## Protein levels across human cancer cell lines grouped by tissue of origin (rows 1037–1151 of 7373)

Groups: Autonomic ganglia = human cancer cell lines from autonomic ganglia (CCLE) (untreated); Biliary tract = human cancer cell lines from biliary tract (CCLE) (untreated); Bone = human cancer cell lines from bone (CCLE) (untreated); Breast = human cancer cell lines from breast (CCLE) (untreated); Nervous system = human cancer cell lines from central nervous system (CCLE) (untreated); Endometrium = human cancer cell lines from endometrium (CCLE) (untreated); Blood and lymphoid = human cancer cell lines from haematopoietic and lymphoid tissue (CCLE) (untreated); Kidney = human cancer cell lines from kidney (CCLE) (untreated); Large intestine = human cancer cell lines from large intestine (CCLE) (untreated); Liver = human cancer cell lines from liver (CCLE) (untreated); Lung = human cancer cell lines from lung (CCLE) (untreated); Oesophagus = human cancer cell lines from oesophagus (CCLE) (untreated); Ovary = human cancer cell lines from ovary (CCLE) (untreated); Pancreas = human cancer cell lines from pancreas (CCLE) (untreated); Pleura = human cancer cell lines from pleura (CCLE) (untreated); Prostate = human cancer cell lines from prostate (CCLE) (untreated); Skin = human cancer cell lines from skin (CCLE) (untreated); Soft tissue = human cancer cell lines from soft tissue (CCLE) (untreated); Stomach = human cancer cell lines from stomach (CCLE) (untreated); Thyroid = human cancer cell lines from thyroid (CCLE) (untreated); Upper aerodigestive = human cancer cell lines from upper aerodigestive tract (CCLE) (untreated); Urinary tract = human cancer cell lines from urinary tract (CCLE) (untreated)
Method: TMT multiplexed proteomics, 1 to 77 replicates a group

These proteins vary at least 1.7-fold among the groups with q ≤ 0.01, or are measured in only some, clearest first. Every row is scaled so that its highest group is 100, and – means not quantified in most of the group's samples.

gene,description,Autonomic ganglia,Biliary tract,Bone,Breast,Nervous system,Endometrium,Blood and lymphoid,Kidney,Large intestine,Liver,Lung,Oesophagus,Ovary,Pancreas,Pleura,Prostate,Skin,Soft tissue,Stomach,Thyroid,Upper aerodigestive,Urinary tract
PHOX2B,Paired mesoderm homeobox protein 2B,100,–,–,–,–,–,–,–,–,–,–,–,–,–,–,3,–,2,–,3,–,–
EPHB4,Ephrin type-B receptor 4,15,72,100,55,66,56,22,29,44,66,47,43,47,51,30,47,40,76,67,67,56,51
C15orf40,UPF0235 protein C15orf40,75,25,31,32,27,29,100,41,48,38,41,38,33,36,28,44,43,37,39,46,36,38
UGT8,2-hydroxyacylsphingosine 1-beta-galactosyltransferase,23,31,23,23,26,26,23,56,100,20,35,62,49,79,17,53,34,17,60,13,36,21
GPC3,Glypican-3,5,–,–,–,–,–,–,3,4,100,–,–,–,–,–,3,4,–,4,–,–,–
WFS1,Wolframin,46,46,54,72,100,61,20,46,52,62,51,45,51,61,66,49,44,57,49,55,39,89
RWDD4,RWD domain-containing protein 4,59,–,35,34,23,24,100,34,39,24,36,25,26,26,22,43,45,34,40,28,30,28
CREB1,Cyclic AMP-responsive element-binding protein 1,63,30,50,48,33,47,100,35,46,45,47,49,47,44,30,65,40,34,42,21,62,52
LMAN2L,VIP36-like protein,40,47,54,56,90,70,26,72,41,64,56,49,63,61,82,35,49,85,39,100,62,50
DNM2,Dynamin-2,27,46,29,55,35,37,68,100,55,38,36,34,38,36,39,31,38,37,49,57,32,33
RAVER1,Ribonucleoprotein PTB-binding 1,44,43,62,50,36,51,100,35,54,49,48,49,48,50,34,57,41,42,45,29,47,48
PCDHGB2,Protocadherin gamma-B2,76,35,91,39,100,60,11,38,14,83,56,31,50,35,38,–,37,94,23,–,20,29
TRAM2,Translocating chain-associated membrane protein 2,31,89,34,42,97,31,17,55,23,72,45,40,52,42,100,20,47,54,41,–,63,61
GAMT,Guanidinoacetate N-methyltransferase,46,32,29,34,25,30,100,41,14,53,33,24,27,26,32,60,42,61,16,44,15,16
CASZ1,Zinc finger protein castor homolog 1,–,–,32,59,16,36,22,18,50,17,26,48,31,29,18,100,15,33,56,29,41,30
PTMA,Prothymosin alpha,49,32,51,38,22,51,100,30,59,33,42,34,42,36,44,38,33,31,45,22,27,37
ANXA5,Annexin A5,41,29,19,31,40,24,23,69,22,31,25,16,30,24,100,20,63,32,26,66,20,23
SOD1,Superoxide dismutase [Cu-Zn],32,28,26,54,31,33,100,54,45,34,45,28,32,38,36,44,48,37,44,29,26,36
BLOC1S4,Biogenesis of lysosome-related organelles complex 1 subunit 4,50,32,40,48,45,40,100,54,61,46,47,41,47,46,36,46,52,33,55,26,34,46
ACVR1,Activin receptor type-1,36,100,40,32,87,32,16,54,32,50,40,37,33,42,80,18,44,47,34,66,54,29
FABP1,"Fatty acid-binding protein, liver",4,–,–,–,–,–,–,–,48,100,–,–,–,–,4,–,5,–,–,5,–,–
PAPSS2,Bifunctional 3'-phosphoadenosine 5'-phosphosulfate synthase 2,6,41,8,14,14,9,5,47,12,18,17,5,10,11,100,8,9,10,5,29,8,9
IL18,Interleukin-18,20,47,14,33,27,29,19,71,57,67,48,77,100,90,50,14,15,9,69,77,74,63
CDCA5,Sororin,75,25,84,59,27,63,100,24,52,55,51,69,52,51,17,58,36,39,36,17,50,45
LGMN,Legumain,45,100,45,47,40,87,15,35,37,42,50,60,49,66,26,45,44,62,49,37,61,49
PAM,Peptidyl-glycine alpha-amidating monooxygenase,100,36,45,24,72,31,15,48,27,27,31,25,30,34,59,29,35,45,25,33,33,28
TRPM4,Transient receptor potential cation channel subfamily M member 4,–,68,49,62,36,45,14,37,54,29,30,58,47,49,61,53,34,40,62,100,61,40
SOAT1,Sterol O-acyltransferase 1,60,89,52,47,84,61,27,100,27,84,60,40,49,70,62,48,69,72,26,64,83,58
TGFB2,Transforming growth factor beta-2 proprotein,12,100,19,15,23,8,6,24,6,16,16,16,10,15,13,7,5,7,10,12,14,8
CD248,Endosialin,100,–,68,–,–,–,–,–,–,–,–,–,–,–,3,–,–,4,–,–,–,–
PLD3,5'-3' exonuclease PLD3,100,26,21,18,33,21,11,15,12,22,22,18,29,17,16,23,15,43,16,23,16,16
PTTG1IP,Pituitary tumor-transforming gene 1 protein-interacting protein,37,100,21,31,45,27,14,48,29,27,25,21,37,53,75,43,35,25,33,63,42,34
PAX2,Paired box protein Pax-2,2,7,5,–,4,5,100,–,–,–,–,–,–,–,4,–,–,8,–,1,–,–
CELSR2,Cadherin EGF LAG seven-pass G-type receptor 2,18,44,48,37,36,47,16,31,20,24,21,25,41,20,17,25,26,18,17,17,100,34
PARVG,Gamma-parvin,13,–,11,–,10,11,100,–,–,–,–,9,–,–,–,14,–,9,–,18,–,–
S100P,Protein S100-P,2,20,6,19,7,6,12,8,100,15,12,11,7,11,6,11,6,8,76,12,7,10
ALPL,"Alkaline phosphatase, tissue-nonspecific isozyme",–,–,100,–,7,16,5,9,–,–,–,–,8,–,7,–,–,8,4,5,–,–
PTPRZ1,Receptor-type tyrosine-protein phosphatase zeta,11,–,–,17,67,11,–,15,11,–,11,100,–,13,9,–,30,12,8,–,84,10
CAVIN2,Caveolae-associated protein 2,5,5,4,4,4,4,3,10,3,8,7,9,7,8,100,2,4,2,3,27,12,9
RBMS1,"RNA-binding motif, single-stranded-interacting protein 1",100,–,46,26,36,30,25,40,12,36,29,30,36,34,42,9,35,30,22,54,27,41
TLR3,Toll-like receptor 3,61,41,22,28,37,13,12,100,29,30,20,40,47,50,68,20,28,24,25,10,39,42
SLC25A24,Mitochondrial adenyl nucleotide antiporter SLC25A24,94,56,70,55,48,98,25,73,60,37,56,54,68,100,58,30,46,77,60,78,74,72
RAPGEF6,Rap guanine nucleotide exchange factor 6,43,29,45,47,44,38,100,47,53,44,48,38,41,38,54,44,53,37,54,42,41,44
MTG1,Mitochondrial ribosome-associated GTPase 1,100,61,47,35,38,35,21,38,39,44,41,45,40,49,47,59,35,44,33,36,47,30
NUBP1,Cytosolic Fe-S cluster assembly factor NUBP1,41,25,33,38,30,31,100,41,43,30,33,29,22,28,29,38,40,29,47,31,26,40
RUFY2,RUN and FYVE domain-containing protein 2,70,100,45,60,75,52,25,57,40,52,51,62,50,58,72,54,48,60,48,91,52,53
DGKE,Diacylglycerol kinase epsilon,35,75,44,58,18,55,53,24,65,34,60,49,44,77,87,74,21,58,60,100,59,42
ACY1,Aminoacylase-1,64,73,15,48,43,40,88,61,100,67,46,40,45,60,51,87,72,54,93,47,37,47
DCK,Deoxycytidine kinase,24,51,43,41,30,40,100,48,44,35,35,29,37,33,37,39,40,40,41,34,25,34
FLYWCH2,FLYWCH family member 2,42,12,25,43,18,49,100,26,45,20,30,32,29,28,16,62,33,45,41,16,24,22
SH3PXD2B,SH3 and PX domain-containing protein 2B,42,33,41,28,57,20,12,25,22,21,25,20,25,21,74,20,48,46,28,100,21,35
TMCO3,Transmembrane and coiled-coil domain-containing protein 3,30,69,22,52,71,38,13,100,31,46,34,31,25,36,45,25,26,46,38,56,33,29
FAM241B,Protein FAM241B,–,44,28,41,34,72,12,46,30,34,34,49,42,30,21,100,16,36,25,17,48,55
DLG2,Disks large homolog 2,38,90,100,48,54,72,24,54,48,51,41,61,51,47,41,55,28,38,43,42,47,51
LIMS1,LIM and senescent cell antigen-like-containing domain protein 1,100,14,18,23,36,24,36,47,28,29,23,16,30,23,36,15,31,31,26,60,17,24
GINS3,DNA replication complex GINS protein PSF3,37,40,52,40,34,44,100,35,42,42,41,46,28,36,18,40,44,34,41,31,27,38
GINM1,Glycoprotein integral membrane protein 1,–,30,42,43,75,48,14,46,31,36,35,38,32,52,100,55,32,79,34,45,40,49
NHS,Actin remodeling regulator NHS,–,40,16,22,34,45,9,34,20,27,31,31,24,28,100,14,15,8,26,55,41,31
PPFIA2,Liprin-alpha-2,27,45,56,41,39,39,25,31,36,35,35,100,44,39,41,40,39,27,37,51,62,36
CRTC2,CREB-regulated transcription coactivator 2,44,27,34,44,27,35,100,41,51,39,40,37,37,41,26,48,42,28,47,23,35,41
TJP2,Tight junction protein 2,54,66,22,58,42,77,20,59,92,70,43,89,69,86,95,47,23,21,74,100,79,67
JCHAIN,Immunoglobulin J chain,5,10,8,–,8,9,100,–,8,–,–,–,–,9,3,–,–,8,–,5,–,–
PCDHGC3,Protocadherin gamma-C3,45,18,79,21,100,27,18,42,13,18,22,22,22,27,28,30,39,70,13,53,30,35
ALDH3A2,Aldehyde dehydrogenase family 3 member A2,19,85,47,59,77,54,24,39,49,74,60,100,50,50,50,59,36,50,60,39,86,53
XYLB,Xylulose kinase,19,41,41,63,47,60,73,50,70,59,50,47,36,48,79,71,100,70,72,44,33,56
LYN,Tyrosine-protein kinase Lyn,36,66,34,31,31,44,95,64,55,48,41,62,44,37,33,41,30,12,47,39,100,39
PKP4,Plakophilin-4,43,96,87,68,39,100,30,69,76,64,54,65,73,69,44,39,44,51,58,54,76,45
DLG1,Disks large homolog 1,55,100,62,68,71,86,33,74,65,65,55,85,72,67,71,80,39,50,60,63,73,61
PTTG1,Securin,23,17,30,26,15,21,100,22,28,24,23,28,21,25,13,21,31,18,30,17,29,33
UGDH,UDP-glucose 6-dehydrogenase,29,42,21,23,25,29,16,100,31,54,31,29,26,20,34,95,16,40,25,27,14,16
ELF3,ETS-related transcription factor Elf-3,10,100,9,30,15,23,13,25,45,21,24,57,18,43,10,22,10,12,31,12,49,33
CES1,Liver carboxylesterase 1,6,–,12,3,4,6,4,3,3,100,4,6,4,3,7,3,3,2,3,–,3,4
PDLIM7,PDZ and LIM domain protein 7,38,59,41,38,52,43,24,98,21,51,37,40,72,51,58,14,29,53,38,100,38,50
TOR4A,Torsin-4A,–,49,14,10,17,19,23,80,44,23,24,17,21,68,57,12,11,25,41,100,51,30
PCDH7,Protocadherin-7,88,20,28,19,31,13,10,16,11,18,24,45,44,100,10,15,39,19,16,27,77,29
UBXN1,UBX domain-containing protein 1,70,23,36,45,30,43,100,46,48,41,50,41,39,43,43,43,46,34,42,35,39,44
FSAF1,40S small subunit processome assembly factor 1,52,44,54,50,30,54,100,36,60,64,45,67,46,46,40,55,48,47,56,28,66,53
CALM2,,39,17,41,42,21,44,100,30,60,38,45,51,36,45,46,54,39,27,50,16,40,37
GLCE,D-glucuronyl C5-epimerase,29,43,84,42,54,46,22,29,75,40,45,41,44,50,39,35,54,44,45,100,54,40
AASS,"Alpha-aminoadipic semialdehyde synthase, mitochondrial",26,53,74,20,100,43,18,18,22,51,30,62,27,35,34,22,61,35,21,51,46,35
MOB3A,MOB kinase activator 3A,–,–,22,28,39,25,100,44,36,29,34,23,22,22,–,22,36,37,26,28,34,38
MYO1F,Unconventional myosin-If,–,–,14,–,14,18,100,–,–,–,–,–,12,–,33,11,–,8,–,41,14,–
MICU2,"Calcium uptake protein 2, mitochondrial",28,100,27,44,55,45,21,55,45,40,39,44,50,47,45,28,22,34,44,52,52,43
PPIA,Peptidyl-prolyl cis-trans isomerase A,57,32,36,44,35,30,100,47,55,41,45,44,38,35,30,41,55,34,66,28,30,38
FARP2,"FERM, ARHGEF and pleckstrin domain-containing protein 2",48,100,52,52,71,51,28,48,62,58,48,59,42,57,63,56,83,78,81,37,55,51
MBOAT7,Membrane-bound acylglycerophosphatidylinositol O-acyltransferase MBOAT7,40,77,24,55,64,40,19,50,37,35,37,41,51,58,84,49,32,33,51,100,43,56
UBE2D2,Ubiquitin-conjugating enzyme E2 D2,57,20,47,48,32,38,100,52,53,43,43,35,45,40,44,35,45,46,50,55,26,38
SPTAN1,"Spectrin alpha chain, non-erythrocytic 1",34,100,53,26,30,50,17,46,37,49,37,44,42,46,24,37,29,34,45,35,39,41
EML1,Echinoderm microtubule-associated protein-like 1,24,27,66,19,100,26,15,67,18,33,32,20,34,17,26,27,22,48,14,56,24,17
CGAS,Cyclic GMP-AMP synthase,7,12,31,30,21,14,47,58,23,17,37,64,22,69,91,6,31,44,48,14,100,66
AGR2,Anterior gradient protein 2 homolog,18,20,14,45,11,16,14,14,92,20,17,31,12,88,15,100,11,14,73,12,43,19
RASGRP2,RAS guanyl-releasing protein 2,5,–,18,–,13,10,100,–,–,–,–,–,–,9,5,14,–,19,–,11,12,11
IMPDH2,Inosine-5'-monophosphate dehydrogenase 2,43,22,32,37,37,32,100,30,40,37,41,39,36,30,41,53,44,40,42,37,30,34
HAUS1,HAUS augmin-like complex subunit 1,48,31,48,39,41,38,100,49,41,39,42,35,37,32,37,42,48,37,45,39,34,42
DOK1,Docking protein 1,50,21,49,26,64,27,95,53,75,21,46,20,28,35,60,22,27,100,46,60,21,30
GPD2,"Glycerol-3-phosphate dehydrogenase, mitochondrial",29,100,58,46,51,43,20,33,43,44,50,50,52,60,37,30,59,36,47,51,64,41
BCAR3,Breast cancer anti-estrogen resistance protein 3,25,13,13,22,32,18,12,26,17,17,26,25,22,28,100,14,22,16,22,75,22,35
RAB5C,Ras-related protein Rab-5C,55,100,41,52,76,60,33,59,51,56,49,47,48,62,67,29,71,56,54,66,68,50
DNAJB1,DnaJ homolog subfamily B member 1,43,43,34,48,32,31,100,37,61,33,42,41,30,40,28,41,49,30,47,29,40,33
STAT6,Signal transducer and activator of transcription 6,18,42,30,41,21,26,79,94,78,43,40,38,35,46,100,39,57,53,59,65,52,55
EIF4EBP1,Eukaryotic translation initiation factor 4E-binding protein 1,53,27,24,31,18,28,100,30,68,31,36,31,23,32,34,44,40,26,65,21,27,30
ITPRID2,Protein ITPRID2,48,30,31,39,75,44,22,34,40,34,48,54,34,100,49,49,53,28,57,52,60,44
RDX,Radixin,42,46,65,56,63,60,34,74,26,63,63,36,83,60,64,50,59,69,32,100,35,59
HDGF,Hepatoma-derived growth factor,49,46,32,55,28,37,100,60,58,47,42,37,48,51,33,55,36,35,57,26,39,40
TFAP2A,Transcription factor AP-2-alpha,–,–,44,100,22,76,19,27,26,28,34,83,73,42,49,37,71,26,68,69,100,53
ABCB1,ATP-dependent translocase ABCB1,–,100,7,5,5,5,5,24,12,18,5,–,5,5,6,4,5,5,5,9,7,5
CRELD1,Protein disulfide isomerase CRELD1,43,50,53,51,100,73,23,41,39,65,48,32,59,53,59,93,67,55,58,75,38,68
PPM1A,Protein phosphatase 1A,60,20,58,54,37,40,100,44,51,46,48,37,39,47,44,69,56,47,56,51,40,37
ENPP4,Bis(5'-adenosyl)-triphosphatase ENPP4,31,56,29,35,20,53,40,33,49,20,46,11,40,63,19,100,8,9,54,16,10,21
ABCA1,Phospholipid-transporting ATPase ABCA1,13,13,7,7,11,6,8,27,5,11,9,6,8,9,100,13,7,9,8,5,12,12
IGF2BP2,Insulin-like growth factor 2 mRNA-binding protein 2,39,44,51,22,34,61,24,43,35,66,34,52,60,56,72,16,46,57,40,100,52,38
DAB1,Disabled homolog 1,3,–,100,–,–,–,–,2,–,–,–,–,–,–,2,–,–,2,–,–,–,–
CARMIL1,F-actin-uncapping protein LRRC16A,21,100,25,61,43,53,20,98,70,32,39,48,56,43,30,41,44,15,49,46,41,49
STC2,Stanniocalcin-2,100,4,16,17,26,31,9,29,13,18,20,16,22,10,29,31,7,24,8,96,18,37
LGALS9,Galectin-9,8,39,4,15,16,8,100,–,75,–,9,12,5,49,9,7,–,4,20,4,25,14